Title: Membrane-enriched proteome of rat L6 myoblasts over seven days of myotube differentiation [1-230 of 1843]

Rat L6 skeletal myoblasts were induced to fuse into multinucleated myotubes by lowering the serum in their medium from 10% to 2% fetal bovine serum, and cells were harvested every day from day 0 to day 7. Membrane-associated proteins were enriched by sodium carbonate extraction and high-speed ultracentrifugation before labelling with isobaric tags. The study asks how receptors, lectins and glycosylation enzymes change as myoblasts become myotubes.

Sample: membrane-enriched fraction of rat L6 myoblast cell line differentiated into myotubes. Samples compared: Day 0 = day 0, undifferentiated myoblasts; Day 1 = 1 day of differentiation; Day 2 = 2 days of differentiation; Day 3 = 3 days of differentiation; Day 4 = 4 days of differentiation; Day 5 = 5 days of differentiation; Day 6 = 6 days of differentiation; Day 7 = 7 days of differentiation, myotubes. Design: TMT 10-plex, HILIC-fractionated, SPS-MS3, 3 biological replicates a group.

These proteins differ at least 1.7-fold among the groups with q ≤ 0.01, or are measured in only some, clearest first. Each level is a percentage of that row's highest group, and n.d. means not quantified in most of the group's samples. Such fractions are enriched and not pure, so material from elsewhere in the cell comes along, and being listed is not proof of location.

gene,protein,Day 0,Day 1,Day 2,Day 3,Day 4,Day 5,Day 6,Day 7
Npr3,Atrial natriuretic peptide receptor 3,100,34,16,9,8,7,6,4
Ckm,"Isoform of P00564, Creatine kinase M-type",4,8,12,16,33,57,87,100
Myom1,Protein Myom1,6,8,12,22,37,56,77,100
Myh3,"Isoform of P12847, Myosin-3",8,13,27,43,62,68,89,100
D3Z874,Uncharacterized protein,6,7,14,26,47,60,88,100
Ttn,Titin,8,9,15,28,44,63,85,100
Eno3,Beta-enolase,13,16,25,34,46,60,82,100
Alcam,CD166 antigen,100,62,23,24,14,20,13,12
Myl11,Myosin regulatory light chain 11,10,17,27,38,65,70,98,100
Tmem38b,Trimeric intracellular cation channel type B,11,19,28,40,56,72,89,100
Naca,Protein Naca,11,15,22,33,48,63,82,100
Casq1,Calsequestrin-1,4,5,5,6,12,25,72,100
Myom2,Myomesin 2,9,10,14,23,36,57,75,100
Gyg1,Glycogenin-1,11,23,48,44,77,76,100,84
Dpep2,Dipeptidase 2,100,49,28,21,16,19,15,13
Adam12,Protein Adam12,100,53,29,28,16,21,14,13
Fgf13,"Isoform of Q9ERW3, Fibroblast growth factor",13,27,41,55,75,78,93,100
Smyd1,Protein Smyd1,8,22,43,47,63,83,97,100
Cadm4,Cell adhesion molecule 4,100,65,40,28,23,28,17,14
Prkab2,"Isoform of Q9QZH4, 5'-AMP-activated protein kinase subunit beta-2",15,21,37,51,75,89,98,100
Sepn1,Protein Sepn1,100,62,48,28,22,24,16,14
Ldb3,Protein Ldb3,13,26,41,54,67,75,89,100
Kif23,"Isoform of D4AAG4, Kinesin-like protein",100,67,31,17,23,15,24,18
St3gal5,"Lactosylceramide alpha-2,3-sialyltransferase",100,79,36,30,22,21,19,15
Lsmem1,Protein Lsmem1,13,46,53,73,87,95,100,94
Cap2,Adenylyl cyclase-associated protein 2,18,25,54,49,68,75,84,100
Tm7sf2,Protein Tm7sf2,15,21,31,61,84,87,90,100
Dhrs9,Dehydrogenase/reductase SDR family member 9,100,45,19,27,16,21,14,17
Clu,"Isoform of P05371, Clusterin",16,17,27,34,56,78,84,100
Slc25a29,Mitochondrial basic amino acids transporter,19,34,47,59,73,80,100,97
Cacnb1,"Isoform of P54283, Voltage-dependent L-type calcium channel subunit beta-1",15,34,54,61,80,87,96,100
Cd48,CD48 antigen,100,56,33,24,18,21,16,14
Lrrc15,"Isoform of P23385, Leucine-rich repeat-containing protein 15",100,56,30,22,17,19,14,13
Bdh2,"Isoform of D4A1J4, 3-hydroxybutyrate dehydrogenase type 2",19,25,42,50,65,71,84,100
Ptgfrn,"Isoform of Q62786, Prostaglandin F2 receptor negative regulator",100,58,33,29,22,24,18,18
Slc7a11,Protein Slc7a11,100,82,45,35,26,24,20,21
Bin1,"Isoform of O08839, Myc box-dependent-interacting protein 1",18,29,50,70,80,92,90,100
Sts,"Isoform of P15589, Steroid sulfatase",16,20,37,49,61,70,82,100
Jsrp1,Protein Jsrp1,15,35,61,56,75,88,95,100
Atp2a1,Sarcoplasmic/endoplasmic reticulum calcium ATPase 1,19,33,36,52,74,100,99,85
Fhl1,"Isoform of Q9WUH4, Four and a half LIM domains 1",20,29,62,58,68,74,88,100
Hrc,"Histidine rich calcium binding protein, isoform CRA_b",11,27,47,45,85,91,100,100
Uap1l1,Protein Uap1l1,21,28,50,56,67,73,88,100
Mybph,"Isoform of O88599, Myosin binding protein H",17,32,44,47,60,71,100,100
Flvcr2,"Isoform of P60815, Feline leukemia virus subgroup C receptor-related protein 2",14,26,43,61,78,82,92,100
Wbscr17,Protein Wbscr17,100,74,40,40,27,32,21,20
Cacng1,"Isoform of P97707, Voltage-dependent calcium channel gamma subunit",7,20,28,40,53,73,88,100
Pik3ip1,"Isoform of Q56A20, Phosphoinositide-3-kinase-interacting protein 1",18,23,27,40,53,92,100,87
Mrc2,"Isoform of Q4TU93, C-type mannose receptor 2",100,70,42,35,25,28,21,20
P4ha3,"Isoform of Q6W3E9, Prolyl 4-hydroxylase subunit alpha-3",100,72,50,36,31,26,25,22
Sod2,"Superoxide dismutase [Mn], mitochondrial",18,18,26,38,56,64,84,100
Chsy1,Carbohydrate (Chondroitin) synthase 1 (Predicted),100,66,42,35,25,29,20,19
Cd109,Protein Cd109,100,52,26,24,21,24,21,19
LOC100361830,Translocating chain-associated membrane protein,100,67,37,34,29,29,23,21
Smpx,Small muscular protein,15,18,21,35,52,70,90,100
Pacsin3,Protein Pacsin3,21,35,43,50,59,68,83,100
Unc45b,Protein Unc45b,18,33,45,57,72,83,92,100
Klhl41,Kelch-like protein 41,20,29,51,51,65,80,100,98
Slc38a10,Solute carrier family 38 member 10,100,98,54,46,31,33,26,23
Cobl,"Isoform of D3ZUI5, Protein cordon-bleu",18,23,30,43,54,64,79,100
Reck,Protein Reck,100,61,31,30,22,25,21,18
Zdhhc13,Palmitoyltransferase,100,81,42,37,27,26,24,21
Fam3c,"Isoform of Q810F4, Protein FAM3C",100,70,39,35,27,28,22,20
Tmem182,Protein Tmem182,22,40,33,38,49,61,90,100
Obscn,"Isoform of A0A0G2K8N1, Protein Obscn",21,27,34,45,57,68,88,100
Eno2,Gamma-enolase,18,24,34,41,59,66,91,100
Casc4,Protein Casc4,100,71,39,38,28,32,22,22
Myh1,"Isoform of Q29RW1, Protein Myh1",22,50,72,89,100,95,98,100
Ece1,Endothelin-converting enzyme 1,100,60,34,30,23,30,21,19
Sdc1,Syndecan-1,100,52,29,34,21,29,20,20
Ctsh,"Isoform of P00786, Pro-cathepsin H",19,33,57,80,100,90,82,75
Vamp1,Vesicle-associated membrane protein 1,6,15,33,56,77,87,94,100
Mybpc1,"Isoform of Q63518, Myosin-binding protein C, slow-type",18,19,24,35,52,71,82,100
Tenm3,Protein Tenm3,100,67,46,39,31,33,24,23
Cd82,CD82 antigen,100,80,43,38,32,28,27,24
Gpnmb,Transmembrane glycoprotein NMB,22,22,44,54,56,68,77,100
Gask1b,Golgi-associated kinase 1B,100,66,38,42,24,28,20,20
Epha2,Eph receptor A2 (Predicted),100,68,44,37,28,31,24,24
Plaur,"Isoform of P49616, Urokinase plasminogen activator surface receptor",100,55,29,38,22,32,21,21
Ampd1,AMP deaminase 1,17,24,27,36,54,79,94,100
Gprc5c,G-protein coupled receptor family C group 5 member C,25,44,58,63,79,86,96,100
Rtn2,Reticulon-2,27,44,66,69,87,92,99,100
Ptk7,Protein Ptk7,100,81,44,41,33,32,27,26
Arl6ip1,ADP-ribosylation factor-like 6 interacting protein 1,100,89,42,35,30,29,29,23
Cacna1s,"Isoform of Q02485, Voltage-dependent L-type calcium channel subunit alpha-1S",23,31,47,67,73,92,100,97
Myl4,Myosin light chain 4,15,27,41,57,80,94,100,91
Gpc6,Protein Gpc6,100,65,35,35,27,32,23,23
RGD1562758,Glyceraldehyde-3-phosphate dehydrogenase,25,31,51,58,71,74,96,100
RGD1565368,Glyceraldehyde-3-phosphate dehydrogenase,25,33,56,60,70,73,91,100
Fam177a1,Protein Fam177a1,100,99,51,47,35,31,27,23
Ptgs1,Prostaglandin G/H synthase 1,37,25,19,28,26,42,56,100
Rrbp1,Protein Rrbp1,100,79,41,40,31,30,27,25
Cadm1,Cell adhesion molecule 1,100,83,55,45,38,35,31,26
Col1a1,Collagen alpha-1(I) chain,100,67,35,39,26,37,24,23
Atl3,"Isoform of Q0ZHH6, Atlastin-3",100,76,47,44,33,35,28,27
Gabarapl2,Gamma-aminobutyric acid receptor-associated protein-like 2,29,33,40,40,51,59,82,100
Hsd11b1,11-beta-hydroxysteroid dehydrogenase 1,26,41,33,56,46,83,72,100
Tpi1,Triosephosphate isomerase,26,28,39,49,64,72,92,100
Tmem2,Protein Tmem2,27,41,58,66,95,97,97,100
Ak3,"Isoform of P29411, GTP:AMP phosphotransferase AK3, mitochondrial",25,29,54,53,71,77,100,90
Itga11,Protein Itga11,100,63,41,38,29,33,25,26
Pgrmc1,Membrane-associated progesterone receptor component 1,100,82,54,51,44,43,37,27
Rftn1,Protein Rftn1,100,59,36,43,31,38,28,28
Glg1,"Isoform of Q62638, Golgi apparatus protein 1",100,82,53,45,36,35,31,26
RGD1560455,Protein RGD1560455,100,71,41,40,32,28,24,22
Lamtor5,"Hepatitis B virus x interacting protein (Predicted), isoform CRA_a",97,100,68,83,70,68,40,21
Lrp4,Low-density lipoprotein receptor-related protein 4,90,100,56,56,43,41,35,31
Myof,"Isoform of A0A0G2K695, Protein Myof",100,80,60,55,40,39,30,27
Cfl2,"Cofilin 2, muscle (Predicted), isoform CRA_b",25,32,44,57,68,73,100,98
Man1a2,"alpha-1,2-Mannosidase",100,81,49,46,35,36,30,28
Setd7,Histone-lysine N-methyltransferase SETD7,26,30,51,66,77,81,92,100
Slc1a5,"Isoform of D3ZJ25, Amino acid transporter",100,67,39,40,29,34,28,30
Myl6b,"Isoform of M0RDP3, Protein Myl6b",19,29,46,67,79,87,100,98
Col5a1,"Isoform of Q9JI03, Collagen alpha-1(V) chain",100,93,46,45,32,30,27,27
Dtna,Dystrobrevin,27,40,48,64,71,76,78,100
S100a4,Protein S100-A4,26,31,40,49,76,88,100,71
LOC134480898,Glyceraldehyde-3-phosphate dehydrogenase,27,33,57,57,74,72,94,100
Mpi,Mannose-6-phosphate isomerase,18,29,47,59,70,81,89,100
Plau,Urokinase-type plasminogen activator,100,61,35,33,26,28,23,24
Adpgk,"ADP-dependent glucokinase, isoform CRA_a",100,82,52,41,31,32,24,23
Itga1,Integrin alpha-1,100,73,49,38,31,30,27,26
Cyp46a1,Cyp46a1 protein,26,61,76,80,100,83,77,66
Hsd17b8,"Isoform of Q6MGB5, Estradiol 17-beta-dehydrogenase 8",23,24,36,45,61,73,94,100
Akap7,A-kinase anchor protein 7 isoforms delta and gamma,100,69,45,42,34,35,28,31
Lrrc8e,Volume-regulated anion channel subunit LRRC8E,100,60,36,35,30,31,25,24
Stard3nl,Protein Stard3nl,100,88,49,45,33,33,28,26
Trim55,Tripartite motif-containing protein 55,24,48,56,77,89,85,100,99
Sv2a,Synaptic vesicle glycoprotein 2A,100,70,37,37,32,34,29,25
C3,"Isoform of P01026, Complement C3",100,26,28,24,27,21,22,21
Col11a1,Collagen alpha-1(XI) chain,100,97,53,43,33,31,28,28
Man2a1,Alpha-mannosidase 2,100,77,50,47,33,34,26,25
Tenm2,Teneurin-2,100,67,37,38,30,31,22,21
Iqgap1,"IQ motif containing GTPase activating protein 1 (Predicted), isoform CRA_b",100,68,58,46,39,35,32,30
Galnt10,Polypeptide N-acetylgalactosaminyltransferase 10,100,72,45,47,39,37,32,29
Trpm4,"Isoform of Q9ESQ5, Transient receptor potential cation channel subfamily M member 4",79,100,65,58,42,38,33,28
Chrna1,Acetylcholine receptor subunit alpha,22,48,43,45,58,82,100,99
Lrrc59,Leucine-rich repeat-containing protein 59,100,82,49,49,40,41,34,32
Hm13,"Histocompatibility 13 (Predicted), isoform CRA_d",100,80,49,48,39,38,33,31
Mgat2,"Alpha-1,6-mannosyl-glycoprotein 2-beta-N-acetylglucosaminyltransferase",100,78,47,42,34,36,29,27
Slc27a4,Protein Slc27a4,100,88,50,48,36,38,32,32
Spry4,Protein Spry4,100,61,34,41,29,32,26,25
Ehbp1l1,Protein Ehbp1l1,30,52,67,100,94,96,93,97
Plxna1,Protein Plxna1,100,81,46,45,38,38,34,33
Mical2,[F-actin]-monooxygenase MICAL2,100,96,69,67,51,47,38,31
Vimp,"Isoform of Q8VHV8, Selenoprotein S",100,66,43,41,34,38,30,29
Flna,Filamin alpha,100,81,71,56,43,42,36,34
P56571,"ES1 protein homolog, mitochondrial",33,35,49,59,77,82,100,99
Fzd1,"Isoform of Q08463, Frizzled homolog 1 (Drosophila)",100,70,35,36,26,31,25,26
Gbe1,Protein Gbe1,29,35,54,55,67,80,91,100
Gpi,Glucose-6-phosphate isomerase,31,34,44,54,81,85,95,100
Dhcr24,Delta(24)-sterol reductase,100,79,60,67,39,46,29,27
B4galt1,"Isoform of P80225, Beta-1,4-galactosyltransferase 1",100,64,42,42,33,35,30,29
Man1b1,"Endoplasmic reticulum mannosyl-oligosaccharide 1,2-alpha-mannosidase",100,82,48,47,37,42,34,32
Adgrl2,Adhesion G protein-coupled receptor L2,100,75,47,41,38,38,34,32
Pcdhgb8,Protein Pcdhgb8,100,63,41,44,34,38,28,28
RGD1309104,Protein RGD1309104,100,69,45,57,43,49,34,32
Aqp1,Aquaporin-1,100,89,70,55,45,35,30,24
Pfkm,"Isoform of P47858, ATP-dependent 6-phosphofructokinase",33,35,44,49,57,66,83,100
Acsl5,"Isoform of O88813, Long-chain-fatty-acid--CoA ligase 5",100,66,46,38,30,32,28,27
Ak1,Adenylate kinase isoenzyme 1,32,41,49,58,71,80,94,100
Cyp2d4,Cytochrome P450 2D4,100,77,43,45,35,46,32,28
Tacc1,Protein Tacc1,100,95,62,61,49,50,38,33
Pacc1,Proton-activated chloride channel,100,79,49,45,38,38,32,30
Calcoco1,"Isoform of Q66HR5, Calcium-binding and coiled-coil domain-containing protein 1",26,31,31,30,38,58,85,100
Col3a1,Collagen alpha-1(III) chain,100,65,36,42,31,39,27,27
Ca3,Carbonic anhydrase 3,12,21,96,27,29,33,57,100
Lrrc8c,Volume-regulated anion channel subunit LRRC8C,100,67,44,41,34,36,32,29
Mvp,Major vault protein,30,41,63,69,79,78,96,100
Pag1,Phosphoprotein associated with glycosphingolipid-enriched microdomains 1,100,81,44,44,37,44,32,31
Zdhhc21,Palmitoyltransferase,100,88,53,48,38,37,33,28
Tmem38a,"Isoform of A6ZIQ8, Transmembrane protein 38a (Predicted), isoform CRA_b",14,43,64,59,70,90,95,100
Podnl1,Protein Podnl1,33,41,69,80,97,94,100,94
Notch2,"Isoform of Q9QW30, Neurogenic locus notch homolog protein 2",100,66,44,47,37,37,31,31
Dse,Dermatan sulfate epimerase,100,82,48,49,39,40,33,30
Thy1,Thy-1 membrane glycoprotein,100,60,41,34,30,38,31,32
Pbxip1,Pre-B-cell leukemia transcription factor-interacting protein 1,30,60,72,74,83,90,96,100
Qsox2,Sulfhydryl oxidase,100,77,43,42,36,38,32,30
Ryr1,Ryanodine receptor 1,29,48,52,58,71,84,97,100
Fads1,Acyl-CoA (8-3)-desaturase,100,51,31,26,24,34,23,23
Sec61a1,Protein transport protein Sec61 subunit alpha isoform 1,100,78,60,48,39,42,34,31
Rab23,Protein Rab23,100,72,43,46,36,39,32,32
Agl,"Amylo-1, 6-glucosidase, 4-alpha-glucanotransferase (Glycogen debranching enzyme, glycogen storage disease type III) (Predicted), isoform CRA_a",31,39,47,60,68,77,89,100
Dpp7,Dipeptidyl peptidase 2,30,37,54,80,91,97,100,96
Chpf2,Protein Chpf2,100,93,45,49,35,40,32,28
Cd248,"CD248 antigen, endosialin (Predicted)",100,79,46,44,39,39,31,28
Ly49s5,"Isoform of M0R9S7, Protein Ly49i5",100,55,39,49,28,33,20,18
Fdft1,Squalene synthase,91,100,99,70,44,39,34,30
Galnt1,Polypeptide N-acetylgalactosaminyltransferase 1,100,81,54,49,38,36,32,30
Tram1l1,Translocating chain-associated membrane protein,100,76,49,47,40,41,36,32
Folr1,"Folate receptor 1 (Adult), isoform CRA_b",25,74,72,100,84,94,90,85
Lrig1,Protein Lrig1,100,73,42,46,32,41,29,31
Tnni2,"Isoform of P27768, Troponin I, fast skeletal muscle",22,69,94,91,100,81,91,77
Thbs1,"Isoform of A0A0G2JV24, Protein Thbs1",100,57,43,48,36,36,29,29
Lum,Lumican,23,28,37,44,57,94,81,100
Tpbg,Trophoblast glycoprotein,100,64,52,58,40,46,33,32
Mov10,Protein Mov10,100,81,49,48,40,38,32,32
Pxdn,Protein Pxdn,100,72,53,45,40,39,35,33
Thbs2,Protein Thbs2,100,50,33,38,34,39,32,31
Ggcx,"Isoform of O88496, Gamma-glutamyl carboxylase",100,80,55,50,37,36,28,28
Cyb5r1,"Isoform of Q5EB81, NADH-cytochrome b5 reductase",35,46,60,78,90,96,100,100
Ncam1,"Isoform of P13596, Neural cell adhesion molecule 1",100,91,51,51,40,41,36,33
Avpr1a,Vasopressin V1a receptor,100,53,33,38,27,33,26,27
Hs2st1,"Heparan sulfate 2-O-sulfotransferase 1, isoform CRA_a",100,87,54,49,43,40,35,34
C1qtnf5,Complement C1q tumor necrosis factor-related protein 5,19,37,99,71,100,83,89,90
Racgap1,Protein Racgap1,100,90,43,27,32,20,30,24
Smo,Protein smoothened,100,72,38,39,28,30,25,26
Bnip3,BCL2/adenovirus E1B 19 kDa-interacting protein 3,28,34,49,65,86,91,100,92
Cyp51a1,Lanosterol 14-alpha demethylase,100,91,71,73,43,54,35,34
Chst14,Carbohydrate (N-acetylgalactosamine 4-0) sulfotransferase 14,100,66,41,41,34,36,33,30
Fyco1,FYVE and coiled-coil domain containing 1 (Predicted),30,31,72,71,83,70,85,100
Dclk1,"Isoform of O08875, Serine/threonine-protein kinase DCLK1",24,32,52,56,80,81,100,95
Cpq,Carboxypeptidase Q,30,37,78,70,89,98,98,100
ifitm3,Interferon-induced transmembrane protein 3,100,44,36,42,28,44,30,28
Paqr4,Progestin and adipoQ receptor family member IV,100,73,53,45,35,41,33,30
Igf2r,"Insulin-like growth factor 2 receptor, isoform CRA_b",100,100,59,54,42,44,37,33
Enpp1,Ectonucleotide pyrophosphatase/phosphodiesterase family member 1,100,64,45,47,35,39,33,32
Col5a2,Protein Col5a2,100,88,42,50,36,38,31,30
Art1,NAD(P)(+)--arginine ADP-ribosyltransferase,16,28,31,41,58,82,100,100
Vldlr,"Isoform of P98166, Very low-density lipoprotein receptor",100,57,31,34,34,38,31,29
Atp11c,Phospholipid-transporting ATPase,100,88,54,53,41,41,35,33
Etfb,Electron transfer flavoprotein subunit beta,32,40,55,62,77,79,99,100
Hibadh,"3-hydroxyisobutyrate dehydrogenase, mitochondrial",35,36,59,68,84,86,100,97
Coasy,Coenzyme A synthase,26,37,68,59,77,82,100,98
Rps27l,Small ribosomal subunit protein eS27-like,28,24,100,31,37,41,36,39
Itga6,"Integrin, alpha 6, isoform CRA_a",86,100,81,75,64,52,43,36
Slc7a1,"Isoform of P30823, High affinity cationic amino acid transporter 1",100,87,52,49,37,39,34,33
Large,Protein Large,100,80,53,56,43,39,34,32
Acads,"Isoform of P15651, Acetyl-Coenzyme A dehydrogenase, short chain, isoform CRA_a",36,42,60,62,82,86,100,100
Trim72,Tripartite motif-containing protein 72,20,23,32,34,38,63,80,100
Gpx8,Glutathione peroxidase,88,89,100,50,40,45,31,33

Sarcomeric and excitation–contraction proteins such as muscle creatine kinase, embryonic myosin heavy chain (Myh3), myomesins, titin, Ldb3 and calsequestrin-1 rise steadily to peak in day-7 myotubes. The adhesion molecule Alcam, the fusion-associated metalloprotease Adam12, the mitotic kinesin Kif23 and the sialyltransferase St3gal5 are highest in proliferating myoblasts and decline after the switch. Because this is a carbonate-washed membrane fraction, cytosolic proteins that appear here reflect carry-over, and part of the shift between compartments may come from changes in cell composition during fusion.